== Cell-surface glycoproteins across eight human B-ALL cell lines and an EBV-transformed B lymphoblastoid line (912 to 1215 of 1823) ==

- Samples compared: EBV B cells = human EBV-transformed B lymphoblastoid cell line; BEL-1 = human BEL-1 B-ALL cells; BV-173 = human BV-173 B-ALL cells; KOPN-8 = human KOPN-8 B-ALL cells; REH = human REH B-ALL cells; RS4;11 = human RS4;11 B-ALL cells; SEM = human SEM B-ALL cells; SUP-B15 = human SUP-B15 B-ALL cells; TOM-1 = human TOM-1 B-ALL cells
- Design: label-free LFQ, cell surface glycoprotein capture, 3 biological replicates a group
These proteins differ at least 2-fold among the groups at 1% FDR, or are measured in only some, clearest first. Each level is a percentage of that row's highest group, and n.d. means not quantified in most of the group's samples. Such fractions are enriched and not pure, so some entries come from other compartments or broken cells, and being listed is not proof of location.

gene name,EBV B cells,BEL-1,BV-173,KOPN-8,REH,RS4;11,SEM,SUP-B15,TOM-1
TTYH3,49,57,27,67,44,28,80,91,100
NUP214,69,58,69,32,24,100,82,38,66
RPL36AL,100,83,27,53,95,75,39,38,75
CUL5,17,36,n.d.,26,100,16,36,25,40
PELP1,63,47,28,49,43,100,39,n.d.,n.d.
TOP2A,28,40,36,85,33,53,100,70,32
NOB1,45,85,25,100,17,15,n.d.,n.d.,14
FRYL,46,100,39,63,45,41,n.d.,n.d.,16
ENO1,100,68,27,79,18,47,17,15,26
TMEM201,20,23,15,n.d.,20,100,28,21,22
EEF1E1,60,n.d.,100,n.d.,n.d.,52,20,56,n.d.
ADAR,82,66,45,68,40,100,68,25,66
DNAJA3,100,24,61,38,34,46,42,38,37
SLC25A19,71,43,84,29,56,100,51,48,19
HM13,83,21,100,30,38,46,48,83,55
IARS2,86,67,41,60,16,100,27,33,40
MRPS35,92,40,51,36,63,100,37,18,49
MIA3,7,n.d.,35,n.d.,n.d.,29,21,100,28
CSK,100,70,26,72,27,11,24,21,27
NDUFV1,100,24,83,10,35,64,27,51,35
HNRNPH1,74,49,35,36,73,100,37,49,32
KIAA0319L,n.d.,n.d.,31,n.d.,n.d.,n.d.,22,30,100
ACSL1,100,n.d.,n.d.,39,n.d.,17,16,n.d.,20
DIS3,100,63,34,91,30,46,17,27,34
LGALS8,18,n.d.,n.d.,n.d.,100,12,n.d.,n.d.,58
CALCOCO2,13,n.d.,n.d.,n.d.,100,n.d.,n.d.,n.d.,n.d.
TMEM87A,18,34,54,20,31,35,64,100,50
TMX1,55,26,100,8,47,58,37,65,56
SLFN5,30,100,21,44,n.d.,25,21,73,n.d.
KEAP1,29,29,n.d.,29,100,90,44,n.d.,n.d.
YWHAQ,29,48,64,40,100,70,68,52,64
CYBC1,93,84,n.d.,100,n.d.,80,n.d.,23,26
CADM2,17,n.d.,n.d.,n.d.,n.d.,100,n.d.,n.d.,n.d.
PYGB,57,21,29,25,16,100,20,51,28
ACP1,100,28,n.d.,55,58,49,55,16,40
LIMA1,100,n.d.,n.d.,24,23,n.d.,n.d.,n.d.,n.d.
LRRC59,38,27,42,17,98,58,25,100,35
YBX1,24,19,72,24,53,39,100,33,41
PNO1,57,49,75,100,n.d.,24,28,21,21
TMX3,28,9,100,n.d.,45,23,46,87,28
EIF2S2,28,43,39,100,21,20,17,12,26
SLC4A7,25,41,41,80,74,54,100,59,38
WDFY4,100,53,39,35,13,12,n.d.,n.d.,n.d.
NIPSNAP1,66,12,57,21,23,58,44,100,39
SNRPD3,74,23,42,25,50,100,36,41,25
ASAH1,17,n.d.,17,n.d.,n.d.,54,28,n.d.,100
SLC43A1,20,31,56,53,81,28,100,69,49
HELLS,32,75,51,100,44,32,39,24,14
ZW10,83,85,62,100,61,72,34,24,42
MCM6,40,100,27,98,32,20,36,24,30
NDUFA4,84,36,38,54,42,100,16,24,n.d.
UBTF,39,39,17,22,71,100,53,74,n.d.
UPF2,30,100,46,75,32,28,28,21,26
TSPAN15,26,n.d.,n.d.,n.d.,100,23,n.d.,n.d.,n.d.
MX1,100,7,n.d.,7,10,n.d.,n.d.,n.d.,9
SLC15A4,100,20,n.d.,n.d.,n.d.,42,n.d.,n.d.,n.d.
PRKD2,61,18,32,100,47,34,32,29,64
TTLL12,14,51,100,10,n.d.,27,n.d.,28,17
NF1,22,n.d.,51,n.d.,n.d.,19,41,100,83
ANXA11,26,76,100,30,41,40,42,82,69
MRPS18B,53,29,60,18,50,100,86,55,n.d.
TEX10,57,73,24,100,49,85,61,31,31
CTSD,15,35,73,41,50,68,23,100,90
RPL19,100,31,61,39,100,91,76,74,76
PDIA6,23,31,70,16,24,55,49,100,59
MDH2,64,58,100,9,46,37,80,62,58
NCLN,62,43,100,32,38,67,43,69,70
MLEC,29,15,100,10,25,24,26,48,67
GBF1,100,29,61,41,33,20,34,49,63
ACTR3,100,32,17,48,39,31,43,40,69
DNAAF5,100,18,58,34,54,38,15,34,29
MRPL24,100,21,48,n.d.,25,74,23,24,38
CAPN1,39,100,16,69,68,61,19,20,24
TMX4,18,96,64,n.d.,27,87,52,100,57
GSTK1,48,100,n.d.,n.d.,15,27,n.d.,n.d.,n.d.
NDUFB3,23,15,100,n.d.,n.d.,20,32,23,29
DDX52,43,70,92,100,38,70,47,32,22
ST3GAL1,11,n.d.,20,n.d.,n.d.,n.d.,16,100,45
IKZF2,62,100,93,63,n.d.,22,75,98,n.d.
ZC3H11A,27,43,100,81,33,40,58,79,38
KNTC1,34,76,36,100,40,22,47,29,27
HSDL1,24,80,55,66,65,77,n.d.,62,100
NDUFB11,15,62,94,n.d.,30,28,60,60,100
TRA2B,25,49,n.d.,10,42,100,n.d.,52,n.d.
MRPL39,100,54,38,25,42,77,19,25,34
SLC35B2,45,23,49,59,39,25,53,49,100
TXNDC12,n.d.,16,77,21,n.d.,n.d.,32,100,22
HYOU1,68,20,79,24,24,50,24,100,41
MGST3,100,n.d.,n.d.,n.d.,28,50,n.d.,n.d.,20
HCLS1,100,90,42,66,57,23,52,70,73
CR1,100,14,n.d.,n.d.,n.d.,14,n.d.,n.d.,n.d.
ARHGDIB,24,79,100,58,88,39,82,67,72
NDUFS2,95,40,100,10,26,57,35,39,27
TMED2,75,12,87,18,36,27,100,59,82
ILF2,66,58,25,66,91,100,31,39,29
SPTLC1,100,56,41,52,29,55,69,33,28
HLTF,27,84,30,55,68,57,100,70,33
UBLCP1,12,12,100,44,n.d.,n.d.,n.d.,n.d.,n.d.
ACTR2,100,51,15,69,31,23,27,16,29
TMEM237,63,n.d.,29,57,100,24,61,78,83
CTBP1,41,100,13,37,17,64,15,53,31
TM9SF2,100,13,n.d.,n.d.,24,46,n.d.,22,32
HSPA13,40,23,56,29,40,37,15,100,40
ARF4,100,48,37,82,39,37,22,26,28
STX4,13,n.d.,68,n.d.,52,28,33,100,55
SNRPB/SNRPN,87,30,37,32,56,100,29,38,23
ARAF,35,37,42,34,17,20,48,44,100
MGAT1,96,26,63,29,22,46,81,82,100
ECH1,35,14,100,15,26,20,29,34,63
HNRNPD,57,37,40,21,61,100,36,45,42
UTP20,81,42,49,44,42,100,29,31,26
S100A9,18,16,100,26,34,13,50,69,55
RPL18,34,100,48,84,36,40,36,28,26
UGT3A2,n.d.,32,16,n.d.,n.d.,100,85,n.d.,65
UQCRQ,100,59,27,43,39,67,42,20,n.d.
ZFR,58,53,22,63,52,100,65,53,32
IL27RA,100,15,n.d.,n.d.,48,26,n.d.,n.d.,41
SSBP1,21,12,100,n.d.,14,21,64,54,62
SLC29A2,20,66,45,37,n.d.,27,n.d.,n.d.,100
ATP6V0A2,81,28,82,n.d.,75,82,38,100,91
EWSR1,97,26,70,39,99,100,89,67,66
PDXDC1/PDXDC2P,13,31,n.d.,100,n.d.,n.d.,n.d.,n.d.,81
NOP10,27,21,100,11,30,21,53,68,39
IL6ST,17,28,15,n.d.,14,16,65,100,59
FAM171B,n.d.,n.d.,n.d.,n.d.,n.d.,n.d.,n.d.,21,100
AARS1,29,42,100,32,48,33,60,93,65
IMMT,44,45,93,30,41,35,58,100,58
LRRC15,n.d.,n.d.,n.d.,n.d.,n.d.,100,13,n.d.,n.d.
GEMIN4,64,71,34,100,71,37,37,18,37
ZC3HAV1L,n.d.,34,n.d.,n.d.,34,28,100,n.d.,25
PTDSS1,92,33,58,n.d.,32,100,30,n.d.,85
TRIP13,46,84,37,100,44,25,68,20,31
SERBP1,32,83,63,96,54,33,76,100,94
LRCH1,68,47,32,57,n.d.,21,34,100,n.d.
TMEM106B,26,n.d.,43,n.d.,60,43,100,79,68
SPINT1,31,33,14,21,100,18,n.d.,n.d.,83
SMARCD2,38,88,59,100,31,37,75,53,51
C1orf159,n.d.,29,18,83,77,34,100,13,n.d.
PDS5B,45,100,75,81,53,60,96,37,60
SDHB,n.d.,n.d.,100,n.d.,27,33,18,17,n.d.
MAP1S,32,100,46,86,33,32,25,33,78
COPG1,100,38,28,74,46,51,26,42,41
PPP1CB,33,100,33,95,35,90,n.d.,33,42
WDR36,32,26,42,100,33,n.d.,22,18,n.d.
RAB10,24,89,95,77,46,53,83,100,99
ATP5PD,49,12,51,28,32,65,49,100,27
SYNCRIP,18,30,32,25,100,38,27,33,20
DDR1,49,n.d.,9,15,16,13,n.d.,9,100
U2AF1,52,92,97,100,79,76,47,41,29
LPAR2,26,n.d.,n.d.,n.d.,20,100,n.d.,n.d.,n.d.
MRPS21,100,n.d.,n.d.,n.d.,n.d.,96,16,n.d.,n.d.
NUP85,46,84,50,90,32,100,48,48,23
GLUD1/GLUD2,20,31,100,13,17,16,47,55,46
FLVCR1,56,25,23,48,100,27,62,48,39
SNRPA1,53,36,100,24,55,91,60,58,24
SSRP1,46,46,54,39,100,53,35,44,23
HMGB2,15,35,88,74,43,50,100,26,42
LARS2,55,100,20,51,n.d.,69,13,21,21
TMED7,88,24,82,15,68,42,100,62,81
SEC61A1,100,35,44,52,47,78,27,40,52
NCKAP1L,54,68,28,100,86,37,63,64,70
HNRNPUL1,52,35,100,24,37,55,61,48,32
PGK1,43,57,79,15,81,43,72,50,100
PCMT1,29,53,49,37,100,57,43,48,74
NUP153,45,47,37,37,22,100,51,35,30
HSDL2,100,21,n.d.,41,38,90,n.d.,n.d.,n.d.
ILVBL,100,65,33,43,29,27,25,56,37
PLXNB2,34,50,100,52,92,47,99,28,76
TBXAS1,22,41,100,40,n.d.,n.d.,46,n.d.,96
ACAP1,79,40,34,100,31,n.d.,49,n.d.,28
LMBRD2,28,56,100,65,41,27,70,68,59
ANO6,54,26,41,98,97,68,100,77,90
DDX39A,69,96,58,86,74,100,45,33,41
MYO9B,77,81,64,95,54,31,96,68,100
ALDH1B1,72,40,20,n.d.,28,100,28,29,67
CYSLTR1,25,n.d.,n.d.,n.d.,100,n.d.,n.d.,n.d.,n.d.
HLA-F,100,23,n.d.,50,95,n.d.,62,70,53
CD22,60,83,72,27,100,40,88,76,24
EMC7,33,20,100,n.d.,29,26,27,80,30
RBM39,61,71,52,71,78,100,51,48,28
MYORG,n.d.,73,25,100,62,29,43,23,81
MTF2,26,53,47,100,84,37,79,n.d.,62
UBAC2,21,n.d.,n.d.,n.d.,51,100,n.d.,42,41
PKM,32,100,35,52,47,33,39,34,24
PTPN14,n.d.,n.d.,n.d.,n.d.,n.d.,n.d.,n.d.,100,23
RPL4,60,100,49,77,56,79,35,35,46
ACOT9,100,93,40,47,30,48,34,53,88
DCK,39,35,33,42,39,54,20,61,100
PPP1R18,52,29,84,82,100,41,40,70,67
NIPSNAP2,43,35,45,19,43,100,47,69,74
LPP,n.d.,n.d.,33,n.d.,n.d.,n.d.,17,n.d.,100
FCRLA,71,100,n.d.,99,n.d.,12,47,32,n.d.
PPIG,100,15,21,n.d.,25,37,7,57,n.d.
CXXC1,32,34,74,n.d.,n.d.,27,100,43,60
SLC7A6,44,31,25,29,100,35,84,39,38
ARHGAP45,48,100,46,75,48,22,66,27,30
GPR176,n.d.,n.d.,n.d.,n.d.,n.d.,n.d.,100,25,n.d.
SPCS3,100,59,84,41,26,35,49,41,34
BUB3,54,31,45,40,100,58,45,54,32
ABCA7,19,73,n.d.,24,n.d.,n.d.,100,n.d.,n.d.
PABPC4,65,54,93,36,76,100,99,87,45
DNAJB11,42,17,100,28,21,27,43,55,60
HSD17B12,65,45,41,36,44,75,53,82,100
DPM1,83,79,38,100,36,55,47,61,62
BAX,21,13,22,n.d.,n.d.,n.d.,n.d.,100,n.d.
NUP98,63,68,50,84,37,100,34,35,32
RFC3,24,54,59,100,39,40,60,37,43
SNTB1,n.d.,n.d.,35,100,n.d.,14,45,28,n.d.
FPGS,23,81,21,100,30,45,18,22,13
MTCH2,35,39,100,26,43,79,43,66,75
MARCKS,49,n.d.,n.d.,n.d.,n.d.,19,57,100,n.d.
ZNF93,n.d.,n.d.,n.d.,n.d.,n.d.,n.d.,n.d.,16,100
KIF5B,43,62,86,100,40,30,53,86,72
GRWD1,58,64,26,58,48,100,44,37,37
POLDIP2,100,32,40,21,32,33,23,23,24
NUP210,36,25,22,21,33,100,28,23,29
SGPL1,49,n.d.,100,64,n.d.,42,n.d.,64,25
NCAPD2,39,62,27,100,57,44,49,25,24
HNRNPR,20,59,28,26,100,58,34,37,23
SNRPF,65,23,100,52,43,53,74,49,37
CYFIP2,47,92,31,95,100,45,82,93,87
SNU13,56,43,100,24,40,86,61,71,50
SLC52A2,13,17,n.d.,15,100,52,40,n.d.,n.d.
SF3A2,41,36,100,62,37,35,44,62,29
SNRNP200,78,63,57,59,72,100,49,46,35
MCM7,54,100,47,84,64,29,70,34,64
SLC25A12,100,68,75,27,63,65,35,43,43
NUMA1,26,46,40,65,56,100,75,75,46
NDC1,37,71,60,68,56,100,45,30,27
TMEM97,31,100,n.d.,n.d.,31,31,n.d.,n.d.,n.d.
RPL9,71,100,77,97,27,44,42,27,44
CENPC,19,82,34,74,75,44,100,39,57
TCP1,100,46,40,57,43,71,31,43,42
RBBP7,30,52,53,82,69,31,61,85,100
APEX1,n.d.,33,100,20,20,13,41,30,21
AUP1,95,54,100,37,34,21,47,31,41
ARMT1,16,29,29,100,n.d.,n.d.,n.d.,24,n.d.
RFC2,28,72,48,100,43,41,45,27,33
CLIC1,54,86,100,38,29,93,82,55,80
AIMP1,97,31,100,80,29,39,33,37,55
SNRPE,100,17,71,n.d.,45,n.d.,48,n.d.,n.d.
MCM4,55,100,29,93,33,30,43,22,34
THOC2,54,91,43,64,79,100,32,68,47
PRMT1,100,46,26,34,80,54,39,41,41
DOCK2,100,73,40,54,45,26,39,n.d.,30
GOLM2,98,25,19,41,31,26,80,100,38
SLC16A2,n.d.,n.d.,29,n.d.,100,n.d.,n.d.,73,21
CDK11B/CDK11A,71,100,27,66,71,62,25,30,27
MTHFD1L,73,51,20,17,19,100,27,48,25
SDF2L1,29,n.d.,100,n.d.,n.d.,8,15,33,17
LANCL1,n.d.,n.d.,29,n.d.,n.d.,n.d.,33,100,94
SAFB,44,70,29,37,84,100,47,46,27
MRPS23,100,23,39,20,45,55,53,27,20
ZC3HAV1,69,91,55,100,70,23,69,57,55
XAB2,40,41,69,100,36,51,29,34,24
RAB18,57,67,23,100,47,22,44,26,22
RPL26L1,19,100,n.d.,63,24,11,n.d.,n.d.,n.d.
GPD2,14,65,96,n.d.,29,28,100,57,43
ARG1,20,92,74,59,100,57,74,42,61
DDX5,87,65,29,51,87,100,41,52,40
ELOVL1,19,21,96,n.d.,28,43,100,80,60
NEK7,100,52,28,73,37,n.d.,26,54,23
NUP88,58,30,30,52,30,100,29,21,49
NCAPG2,31,88,31,100,63,32,83,n.d.,46
MLH1,71,42,53,100,36,18,43,22,36
AP2M1,75,36,31,47,48,39,74,95,100
RPS12,86,74,42,100,62,50,36,30,34
PHB1,23,29,100,21,19,39,29,51,51
PSMD3,57,69,55,100,44,47,26,37,38
TMEM245,17,n.d.,n.d.,n.d.,n.d.,32,n.d.,100,n.d.
OSBPL8,44,38,22,89,37,26,38,100,51
CBX5,24,70,58,36,100,59,95,97,40
SCARB2,24,20,62,18,45,54,28,89,100
IKZF3,100,20,n.d.,58,n.d.,28,n.d.,n.d.,n.d.
SUN2,33,53,93,58,20,57,36,66,100
COX6A1,89,n.d.,95,21,100,77,48,43,31
MDC1,31,70,45,70,44,62,100,68,n.d.
MCCC1,70,45,73,28,68,66,100,38,75
IPO4,96,84,100,58,24,20,24,30,19
NBAS,100,39,61,34,37,71,28,32,72
GOT2,30,9,57,n.d.,18,16,35,46,100
GNAS,30,100,63,74,51,79,44,53,54
PUF60,56,23,66,22,61,50,56,100,42
MKI67,24,56,38,100,93,50,88,76,36
NUP107,64,79,43,73,62,100,43,38,39
VEZF1,24,n.d.,22,n.d.,n.d.,100,n.d.,n.d.,n.d.
RNF130,n.d.,79,n.d.,n.d.,64,18,29,100,n.d.
DCXR,26,100,58,53,35,90,30,78,50
CNP,32,84,35,29,91,61,61,100,75
TLR6,100,24,n.d.,n.d.,49,n.d.,21,41,n.d.
REPIN1,30,31,55,36,31,30,100,30,28
UBA1,37,40,40,24,46,45,38,95,100
SMC4,41,91,36,100,64,50,81,32,33
RRAS2,31,46,62,n.d.,32,27,38,100,58
CCM2,n.d.,n.d.,43,20,n.d.,n.d.,n.d.,100,28
ACVR1B,n.d.,n.d.,20,n.d.,64,25,100,n.d.,51
FTH1,n.d.,n.d.,100,n.d.,n.d.,n.d.,22,26,91
HYAL2,n.d.,n.d.,n.d.,n.d.,n.d.,21,n.d.,n.d.,100
PA2G4,36,38,97,43,84,78,100,94,72
APOOL,96,69,84,n.d.,44,34,53,100,33
SIGLEC9,n.d.,n.d.,100,n.d.,n.d.,n.d.,28,n.d.,n.d.
TRMT10C,82,64,59,62,34,100,40,39,56
TLN1,52,54,72,61,55,37,82,93,100
SRM,76,100,17,63,18,68,22,43,19